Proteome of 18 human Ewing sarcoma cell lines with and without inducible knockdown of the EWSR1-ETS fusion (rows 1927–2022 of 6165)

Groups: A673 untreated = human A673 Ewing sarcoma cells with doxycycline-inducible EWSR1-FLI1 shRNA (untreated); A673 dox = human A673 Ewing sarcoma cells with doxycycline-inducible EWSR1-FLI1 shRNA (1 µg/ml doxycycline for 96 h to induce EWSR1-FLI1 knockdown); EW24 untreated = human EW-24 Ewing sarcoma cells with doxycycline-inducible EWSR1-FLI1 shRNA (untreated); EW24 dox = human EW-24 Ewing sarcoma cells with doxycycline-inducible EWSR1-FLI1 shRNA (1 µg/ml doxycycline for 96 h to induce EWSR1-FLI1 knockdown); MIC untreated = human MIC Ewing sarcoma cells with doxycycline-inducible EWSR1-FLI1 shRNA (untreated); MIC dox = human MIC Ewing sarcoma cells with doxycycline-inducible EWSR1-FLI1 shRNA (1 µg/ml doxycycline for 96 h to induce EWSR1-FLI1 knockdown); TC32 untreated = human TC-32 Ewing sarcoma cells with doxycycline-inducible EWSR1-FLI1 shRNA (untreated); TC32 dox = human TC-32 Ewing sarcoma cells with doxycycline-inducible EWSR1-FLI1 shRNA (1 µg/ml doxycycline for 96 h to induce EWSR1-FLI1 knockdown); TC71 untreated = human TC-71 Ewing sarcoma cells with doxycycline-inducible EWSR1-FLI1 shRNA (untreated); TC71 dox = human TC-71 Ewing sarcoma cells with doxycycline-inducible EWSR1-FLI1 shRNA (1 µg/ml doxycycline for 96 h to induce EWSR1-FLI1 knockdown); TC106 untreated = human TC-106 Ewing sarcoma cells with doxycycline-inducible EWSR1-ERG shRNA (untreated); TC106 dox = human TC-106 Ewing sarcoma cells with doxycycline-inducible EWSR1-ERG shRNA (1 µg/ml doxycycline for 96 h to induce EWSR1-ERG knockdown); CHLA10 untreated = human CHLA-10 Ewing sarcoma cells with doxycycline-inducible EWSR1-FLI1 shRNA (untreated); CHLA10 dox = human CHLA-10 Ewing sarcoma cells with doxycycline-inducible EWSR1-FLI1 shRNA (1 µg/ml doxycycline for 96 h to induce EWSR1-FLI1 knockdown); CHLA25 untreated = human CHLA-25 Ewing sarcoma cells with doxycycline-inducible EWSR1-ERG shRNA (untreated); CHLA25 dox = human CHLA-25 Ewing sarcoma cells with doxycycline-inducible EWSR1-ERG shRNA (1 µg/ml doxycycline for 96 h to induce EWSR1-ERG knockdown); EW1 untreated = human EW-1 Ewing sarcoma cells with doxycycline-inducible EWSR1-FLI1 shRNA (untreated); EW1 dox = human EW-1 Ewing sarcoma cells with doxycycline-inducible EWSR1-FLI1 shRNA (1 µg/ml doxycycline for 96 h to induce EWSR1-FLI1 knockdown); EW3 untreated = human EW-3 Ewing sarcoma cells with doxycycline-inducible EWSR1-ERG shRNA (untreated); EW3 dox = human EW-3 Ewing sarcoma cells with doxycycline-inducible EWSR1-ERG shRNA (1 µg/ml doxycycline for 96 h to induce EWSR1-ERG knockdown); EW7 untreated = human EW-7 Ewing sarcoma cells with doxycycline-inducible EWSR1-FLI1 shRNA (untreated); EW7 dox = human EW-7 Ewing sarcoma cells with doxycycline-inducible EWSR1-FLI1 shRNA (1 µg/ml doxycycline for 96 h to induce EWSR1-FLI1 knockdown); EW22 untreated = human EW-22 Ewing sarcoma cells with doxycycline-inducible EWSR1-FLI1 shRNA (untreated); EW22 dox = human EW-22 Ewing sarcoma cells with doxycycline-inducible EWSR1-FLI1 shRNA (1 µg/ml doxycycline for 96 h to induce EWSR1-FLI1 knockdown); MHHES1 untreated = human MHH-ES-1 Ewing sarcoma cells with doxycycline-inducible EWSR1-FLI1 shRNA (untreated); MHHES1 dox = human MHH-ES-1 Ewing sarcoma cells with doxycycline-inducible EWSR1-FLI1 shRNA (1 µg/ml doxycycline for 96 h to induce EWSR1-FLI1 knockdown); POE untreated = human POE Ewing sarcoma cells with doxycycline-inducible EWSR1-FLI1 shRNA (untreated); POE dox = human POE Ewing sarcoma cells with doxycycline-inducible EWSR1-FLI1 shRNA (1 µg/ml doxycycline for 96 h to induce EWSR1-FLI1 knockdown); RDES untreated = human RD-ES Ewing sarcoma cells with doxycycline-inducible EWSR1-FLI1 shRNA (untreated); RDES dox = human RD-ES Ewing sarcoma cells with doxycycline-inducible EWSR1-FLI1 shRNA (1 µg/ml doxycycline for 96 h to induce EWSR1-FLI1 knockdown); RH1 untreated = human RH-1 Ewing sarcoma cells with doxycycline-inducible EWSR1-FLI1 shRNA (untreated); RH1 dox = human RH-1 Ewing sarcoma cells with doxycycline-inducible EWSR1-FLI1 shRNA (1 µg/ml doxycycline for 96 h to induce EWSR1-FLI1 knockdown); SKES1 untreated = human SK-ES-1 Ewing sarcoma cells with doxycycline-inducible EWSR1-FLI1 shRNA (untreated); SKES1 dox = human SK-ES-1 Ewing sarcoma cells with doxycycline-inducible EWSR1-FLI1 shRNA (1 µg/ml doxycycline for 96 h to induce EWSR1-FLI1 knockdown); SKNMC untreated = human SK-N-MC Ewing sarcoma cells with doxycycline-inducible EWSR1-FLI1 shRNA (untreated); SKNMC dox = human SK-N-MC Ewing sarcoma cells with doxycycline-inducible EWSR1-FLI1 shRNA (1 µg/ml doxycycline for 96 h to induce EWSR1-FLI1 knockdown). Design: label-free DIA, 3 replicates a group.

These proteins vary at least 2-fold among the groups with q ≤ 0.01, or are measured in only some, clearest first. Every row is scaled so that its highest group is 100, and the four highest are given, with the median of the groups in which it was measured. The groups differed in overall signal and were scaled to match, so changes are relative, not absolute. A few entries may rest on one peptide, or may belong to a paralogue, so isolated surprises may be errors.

| Symbol | Name | Levels |
| --- | --- | --- |
| SEC23B | Protein transport protein Sec23B | POE untreated (100), POE dox (95), EW3 dox (89), CHLA25 dox (86), median of 36 (48) |
| SHMT2 | Serine hydroxymethyltransferase, mitochondrial | TC106 dox (100), EW7 dox (83), EW7 untreated (77), CHLA25 dox (63), median of 36 (29) |
| ZGPAT | Zinc finger CCCH-type with G patch domain-containing protein | EW7 dox (100), MIC dox (94), EW7 untreated (84), MIC untreated (78), median of 30 (36) |
| COPG2 | Coatomer subunit gamma-2 | SKNMC untreated (100), SKNMC dox (94), EW3 dox (91), CHLA10 dox (86), median of 36 (46) |
| RPS27L | Ribosomal protein eS27-like | SKNMC dox (100), SKNMC untreated (92), TC71 dox (84), EW1 dox (57), median of 36 (37) |
| SLX9 | Ribosome biogenesis protein SLX9 homolog | TC71 untreated (100), RH1 untreated (93), RH1 dox (87), EW7 untreated (70), median of 24 (29) |
| HTATIP2 | Protein HTATIP2 | TC71 untreated (100), TC71 dox (90), CHLA25 untreated (43), CHLA25 dox (43), median of 10 (19) |
| CASP9 | Caspase-9 | TC71 dox (100), TC71 untreated (65), EW7 dox (64), SKES1 dox (61), median of 22 (26) |
| PITRM1 | Presequence protease, mitochondrial | EW7 untreated (100), EW7 dox (96), EW22 untreated (78), EW22 dox (77), median of 36 (38) |
| GMPPB | Mannose-1-phosphate guanylyltransferase catalytic subunit beta | MIC dox (100), MIC untreated (96), EW24 dox (79), TC71 untreated (78), median of 36 (52) |
| CLASP1 | CLIP-associating protein 1 | RH1 untreated (100), RH1 dox (94), EW3 dox (66), POE dox (55), median of 36 (30) |
| TOMM34 | Mitochondrial import receptor subunit TOM34 | EW24 untreated (100), EW22 untreated (100), EW24 dox (98), MIC dox (94), median of 36 (63) |
| C17orf75 | Protein Njmu-R1 | EW3 untreated (100), EW3 dox (90), MIC untreated (77), CHLA25 dox (75), median of 36 (52) |
| NT5C | 5'(3')-deoxyribonucleotidase, cytosolic type | TC71 untreated (100), TC71 dox (94), SKES1 untreated (94), RH1 untreated (90), median of 34 (74) |
| UBA3 | NEDD8-activating enzyme E1 catalytic subunit | CHLA10 dox (100), MIC dox (84), CHLA10 untreated (83), CHLA25 untreated (82), median of 36 (50) |
| MAP2K4 | Dual specificity mitogen-activated protein kinase kinase 4 | SKES1 dox (100), EW3 dox (88), POE dox (88), SKES1 untreated (85), median of 34 (58) |
| PLIN3 | Perilipin-3 | RDES dox (100), A673 dox (72), MHHES1 dox (63), POE dox (57), median of 36 (45) |
| SPTBN2 | Spectrin beta chain, non-erythrocytic 2 | RH1 dox (100), RH1 untreated (96), EW22 dox (91), EW22 untreated (79), median of 28 (42) |
| RAB3A | Ras-related protein Rab-3A | CHLA25 dox (100), CHLA25 untreated (92), EW3 dox (83), POE untreated (74), median of 34 (34) |
| EFL1 | Elongation factor-like GTPase 1 | SKNMC untreated (100), SKNMC dox (89), EW22 untreated (55), A673 untreated (51), median of 36 (35) |
| QDPR | Dihydropteridine reductase | TC32 dox (100), POE dox (90), EW7 dox (89), POE untreated (87), median of 36 (59) |
| UBE2Z | Ubiquitin-conjugating enzyme E2 Z | TC106 untreated (100), EW7 untreated (96), EW7 dox (91), A673 untreated (70), median of 36 (53) |
| LIG1 | DNA ligase 1 | TC106 untreated (100), TC106 dox (85), TC32 untreated (85), TC32 dox (78), median of 36 (40) |
| PARK7 | Parkinson disease protein 7 | SKNMC untreated (100), SKNMC dox (90), SKES1 dox (79), SKES1 untreated (69), median of 36 (29) |
| ARMCX3 | Armadillo repeat-containing X-linked protein 3 | A673 dox (100), POE untreated (98), CHLA10 dox (95), POE dox (94), median of 36 (44) |
| ABI2 | Abl interactor 2 | EW22 untreated (100), EW22 dox (92), TC32 dox (89), A673 untreated (77), median of 36 (38) |
| FLNA | Filamin-A | EW22 dox (100), EW7 dox (96), CHLA10 dox (88), EW3 dox (88), median of 36 (47) |
| PFKP | ATP-dependent 6-phosphofructokinase, platelet type | CHLA25 untreated (100), RDES dox (93), RDES untreated (72), CHLA25 dox (68), median of 36 (43) |
| SPART | Spartin | SKNMC untreated (100), SKNMC dox (89), CHLA25 untreated (84), TC71 untreated (73), median of 36 (37) |
| TONSL | Tonsoku-like protein | SKNMC untreated (100), CHLA10 untreated (92), SKNMC dox (87), MIC untreated (86), median of 36 (40) |
| NOL9 | Polynucleotide 5'-hydroxyl-kinase NOL9 | EW22 untreated (100), EW22 dox (93), SKNMC dox (84), TC71 untreated (77), median of 36 (50) |
| IPO5 | Importin-5 | TC71 untreated (100), EW7 untreated (90), EW7 dox (88), CHLA25 untreated (74), median of 36 (29) |
| PSMD5 | 26S proteasome non-ATPase regulatory subunit 5 | RDES dox (100), RH1 dox (98), SKES1 dox (96), EW22 dox (96), median of 34 (67) |
| MYG1 | MYG1 exonuclease | POE untreated (100), POE dox (96), RH1 dox (54), RH1 untreated (53), median of 36 (31) |
| CARS1 | Cysteine--tRNA ligase, cytoplasmic | MHHES1 untreated (100), MHHES1 dox (99), POE dox (87), POE untreated (86), median of 36 (49) |
| TPI1 | Triosephosphate isomerase | TC106 dox (100), TC106 untreated (96), CHLA25 untreated (70), EW7 dox (68), median of 36 (44) |
| VEZT | Vezatin | SKNMC untreated (100), SKNMC dox (74), POE untreated (71), EW24 untreated (59), median of 18 (38) |
| IST1 | IST1 homolog | CHLA25 dox (100), CHLA25 untreated (70), EW22 dox (65), EW3 dox (64), median of 36 (34) |
| GTPBP10 | GTP-binding protein 10 | MHHES1 dox (100), MHHES1 untreated (77), CHLA10 untreated (59), CHLA10 dox (55), median of 34 (35) |
| DDX54 | ATP-dependent RNA helicase DDX54 | SKES1 untreated (100), MHHES1 dox (96), SKES1 dox (92), EW1 dox (90), median of 36 (57) |
| TPD52L2 | Tumor protein D54 | EW7 dox (100), CHLA25 dox (73), EW7 untreated (70), TC106 dox (70), median of 36 (31) |
| CLU | Clusterin | EW22 dox (100), MHHES1 dox (82), A673 dox (81), MHHES1 untreated (71), median of 18 (16) |
| RAB5A | Ras-related protein Rab-5A | TC32 dox (100), RDES dox (88), TC32 untreated (81), RDES untreated (55), median of 36 (31) |
| GTF2E1 | General transcription factor IIE subunit 1 | A673 untreated (100), RDES dox (100), TC71 untreated (99), CHLA10 dox (97), median of 34 (66) |
| YWHAH | 14-3-3 protein eta | MHHES1 untreated (100), CHLA25 untreated (93), POE untreated (91), CHLA25 dox (88), median of 36 (66) |
| TENT4B | Terminal nucleotidyltransferase 4B | TC106 dox (100), TC106 untreated (38), A673 dox (14), CHLA10 dox (10), median of 14 (7) |
| TXNDC5 | Thioredoxin domain-containing protein 5 | A673 dox (100), EW22 dox (99), RDES untreated (77), EW22 untreated (67), median of 36 (34) |
| YPEL5 | Protein yippee-like 5 | A673 dox (100), MHHES1 dox (88), RDES dox (82), EW3 dox (80), median of 18 (42) |
| CNPY2 | Protein canopy homolog 2 | TC106 dox (100), POE dox (53), CHLA25 dox (44), TC106 untreated (34), median of 36 (18) |
| EMG1 | Ribosomal RNA small subunit methyltransferase NEP1 | EW1 untreated (100), EW24 untreated (85), TC106 untreated (82), RH1 untreated (82), median of 36 (55) |
| KRAS | GTPase KRas | EW22 dox (100), RDES dox (98), EW22 untreated (77), EW7 dox (70), median of 34 (45) |
| LYAR | Cell growth-regulating nucleolar protein | RH1 untreated (100), RH1 dox (91), EW7 untreated (75), EW7 dox (66), median of 36 (35) |
| ITGB1 | Integrin beta-1 | CHLA25 dox (100), CHLA25 untreated (85), RDES dox (72), EW7 dox (58), median of 36 (36) |
| TBPL1 | TATA box-binding protein-like 1 | CHLA10 dox (100), EW3 untreated (97), EW24 dox (96), EW3 dox (91), median of 30 (44) |
| APRT | Adenine phosphoribosyltransferase | TC106 dox (100), SKNMC untreated (86), TC106 untreated (81), CHLA25 dox (78), median of 36 (50) |
| ZMIZ2 | Zinc finger MIZ domain-containing protein 2 | EW24 untreated (100), EW24 dox (89), SKNMC untreated (88), SKNMC dox (78), median of 26 (43) |
| PTGR2 | Prostaglandin reductase 2 | EW3 untreated (100), EW3 dox (79), CHLA25 dox (76), CHLA25 untreated (74), median of 30 (38) |
| SDAD1 | Protein SDA1 homolog | TC71 untreated (100), EW7 untreated (89), EW7 dox (83), TC106 untreated (81), median of 36 (42) |
| PDLIM4 | PDZ and LIM domain protein 4 | TC106 dox (100), EW22 dox (93), TC106 untreated (72), MHHES1 dox (71), median of 16 (21) |
| MYD88 | Myeloid differentiation primary response protein MyD88 | TC32 dox (100), TC32 untreated (98), CHLA10 untreated (88), EW3 dox (87), median of 28 (58) |
| BID | BH3-interacting domain death agonist | POE untreated (100), POE dox (92), CHLA10 untreated (61), CHLA10 dox (59), median of 36 (27) |
| FBXO7 | F-box only protein 7 | CHLA25 dox (100), EW7 untreated (87), POE untreated (81), CHLA25 untreated (80), median of 32 (38) |
| KHSRP | Far upstream element-binding protein 2 | CHLA10 dox (100), CHLA10 untreated (86), TC106 untreated (55), TC71 dox (52), median of 36 (33) |
| UFC1 | Ubiquitin-fold modifier-conjugating enzyme 1 | EW3 dox (100), EW24 dox (92), TC32 dox (89), TC32 untreated (89), median of 36 (52) |
| SLC7A1 | High affinity cationic amino acid transporter 1 | TC71 untreated (100), CHLA25 dox (88), CHLA25 untreated (80), SKNMC untreated (73), median of 20 (34) |
| TLE5 | TLE family member 5 | CHLA10 dox (100), CHLA10 untreated (56), POE dox (43), POE untreated (43), median of 14 (14) |
| MYH9 | Myosin-9 | TC32 dox (100), RDES untreated (93), RDES dox (91), CHLA25 dox (90), median of 36 (43) |
| MAP3K7 | Mitogen-activated protein kinase kinase kinase 7 | RH1 dox (100), RH1 untreated (75), TC32 dox (61), RDES untreated (55), median of 36 (23) |
| LRBA | Lipopolysaccharide-responsive and beige-like anchor protein | EW7 dox (100), TC32 dox (70), TC32 untreated (66), EW7 untreated (64), median of 36 (26) |
| ISOC1 | Isochorismatase domain-containing protein 1 | MIC untreated (100), MIC dox (95), TC106 untreated (92), TC71 untreated (89), median of 34 (34) |
| VAT1 | Synaptic vesicle membrane protein VAT-1 homolog | EW3 dox (100), EW7 dox (62), EW3 untreated (62), CHLA25 dox (61), median of 36 (30) |
| ABRAXAS2 | BRISC complex subunit Abraxas 2 | EW7 dox (100), EW7 untreated (93), EW3 dox (74), TC71 dox (70), median of 36 (36) |
| LMCD1 | LIM and cysteine-rich domains protein 1 | EW1 dox (100), CHLA10 untreated (98), A673 dox (78), CHLA10 dox (78), median of 16 (29) |
| LRRC20 | Leucine-rich repeat-containing protein 20 | POE dox (100), POE untreated (79), EW3 untreated (35), EW3 dox (34), median of 10 (21) |
| AFAP1 | Actin filament-associated protein 1 | EW7 untreated (100), RDES dox (82), RDES untreated (65), EW7 dox (63), median of 24 (19) |
| ANKRD28 | Serine/threonine-protein phosphatase 6 regulatory ankyrin repeat subunit A | TC71 untreated (100), TC71 dox (53), RDES untreated (25), RDES dox (22), median of 18 (9) |
| GAK | Cyclin-G-associated kinase | EW7 untreated (100), EW7 dox (100), RH1 dox (85), POE untreated (85), median of 36 (52) |
| PLXDC1 | Plexin domain-containing protein 1 | TC32 untreated (100), TC32 dox (85), RDES dox (73), TC71 dox (46), median of 22 (28) |
| ACTG1 | Actin, cytoplasmic 2 | RDES untreated (100), RH1 dox (91), TC106 dox (85), RH1 untreated (84), median of 16 (33) |
| RUSF1 | RUS family member 1 | SKNMC untreated (100), SKNMC dox (95), EW22 dox (84), A673 dox (80), median of 16 (32) |
| FRG1 | Protein FRG1 | EW7 untreated (100), RDES untreated (79), EW7 dox (76), EW1 untreated (70), median of 36 (54) |
| LPCAT1 | Lysophosphatidylcholine acyltransferase 1 | EW1 dox (100), EW24 dox (82), EW24 untreated (81), EW1 untreated (79), median of 36 (43) |
| S100A13 | Protein S100-A13 | EW7 dox (100), SKNMC dox (76), SKES1 untreated (69), CHLA10 dox (68), median of 30 (31) |
| CTSB | Cathepsin B | RDES dox (100), A673 dox (92), TC106 untreated (89), EW7 dox (80), median of 36 (52) |
| USP28 | Ubiquitin carboxyl-terminal hydrolase 28 | POE untreated (100), MHHES1 dox (100), EW22 dox (86), POE dox (85), median of 28 (29) |
| PDCD2 | Programmed cell death protein 2 | TC106 untreated (100), RDES untreated (93), A673 untreated (88), TC106 dox (77), median of 28 (58) |
| DDX55 | ATP-dependent RNA helicase DDX55 | EW24 untreated (100), EW24 dox (90), SKES1 dox (75), SKES1 untreated (73), median of 30 (32) |
| ACSL3 | Fatty acid CoA ligase Acsl3 | RDES dox (100), TC71 untreated (93), A673 dox (90), A673 untreated (86), median of 36 (44) |
| ZMYM3 | Zinc finger MYM-type protein 3 | MIC untreated (100), RH1 untreated (93), RH1 dox (86), MIC dox (82), median of 36 (38) |
| ATRX | Transcriptional regulator ATRX | CHLA10 dox (100), EW22 dox (89), SKNMC dox (85), CHLA10 untreated (81), median of 36 (38) |
| RBM12B | RNA-binding protein 12B | CHLA10 dox (100), TC71 dox (91), CHLA10 untreated (90), EW7 dox (86), median of 36 (46) |
| DHCR24 | Delta(24)-sterol reductase | EW22 untreated (100), EW22 dox (97), EW24 untreated (63), SKNMC untreated (60), median of 36 (37) |
| MOV10 | Helicase MOV-10 | RH1 dox (100), RH1 untreated (93), SKNMC dox (91), EW22 dox (87), median of 36 (43) |
| RAB8B | Ras-related protein Rab-8B | RDES dox (100), RDES untreated (65), CHLA25 untreated (64), MIC untreated (57), median of 34 (38) |
| ADPRS | ADP-ribosylhydrolase ARH3 | CHLA10 dox (100), MHHES1 dox (96), CHLA10 untreated (91), SKES1 dox (90), median of 36 (45) |
| ERI3 | ERI1 exoribonuclease 3 | EW22 dox (100), EW22 untreated (93), CHLA10 untreated (80), CHLA10 dox (78), median of 36 (38) |